**Urinary metabolites in people with advanced lung cancer by time before death (HILIC LC-MS, negative mode)**

Spot urine from inpatients with incurable lung cancer was grouped by the time between collection and death, using each patient's sample closest to death. Time to death was established retrospectively, so each group is a separate set of patients. Urine was collected at no set time and was not corrected for dilution, and diet was uncontrolled.

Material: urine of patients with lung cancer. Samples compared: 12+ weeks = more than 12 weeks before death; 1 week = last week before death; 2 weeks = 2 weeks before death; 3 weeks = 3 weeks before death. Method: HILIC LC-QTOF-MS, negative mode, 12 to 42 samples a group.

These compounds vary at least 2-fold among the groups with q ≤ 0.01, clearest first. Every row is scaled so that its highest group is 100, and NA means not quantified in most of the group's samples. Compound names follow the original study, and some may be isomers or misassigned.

| molecule | 12+ weeks | 1 week | 2 weeks | 3 weeks |
| --- | --- | --- | --- | --- |
| Caffeic acid | 100 | 14 | 56 | 51 |
| Sarcosine | 21 | 100 | 43 | 44 |
| 3-Hydroxyanthranilic acid | 100 | 35 | 51 | 72 |
| Rosmarinic acid | 100 | 25 | 39 | 92 |
| 3-Hydroxybenzaldehyde | 22 | 100 | 43 | 34 |
| 10-Hydroxydecanoic acid | 34 | 100 | 68 | 52 |
| 4-Hydroxyphenyllactic acid | 100 | 31 | 37 | 29 |
| Methylmaleic acid | 100 | 55 | 43 | 30 |
| Quinic acid | 100 | 30 | 43 | 37 |
| 4-Methylcatechol | 99 | 31 | 72 | 100 |
| UMP | 47 | 100 | 36 | 53 |
| 2,3-Dihydroxybenzoic acid | 100 | 39 | 89 | 53 |
| 12-Hydroxydodecanoic acid | 42 | 100 | 69 | 55 |

Plant-derived compounds such as caffeic acid and quinic acid are highest more than twelve weeks before death, in line with reduced eating and drinking later on. In contrast, sarcosine and the medium-chain hydroxy fatty acids 10-hydroxydecanoic and 12-hydroxydodecanoic acid are highest in the last week. These hydroxy fatty acids arise from omega-oxidation, a route that becomes more prominent when beta-oxidation is impaired.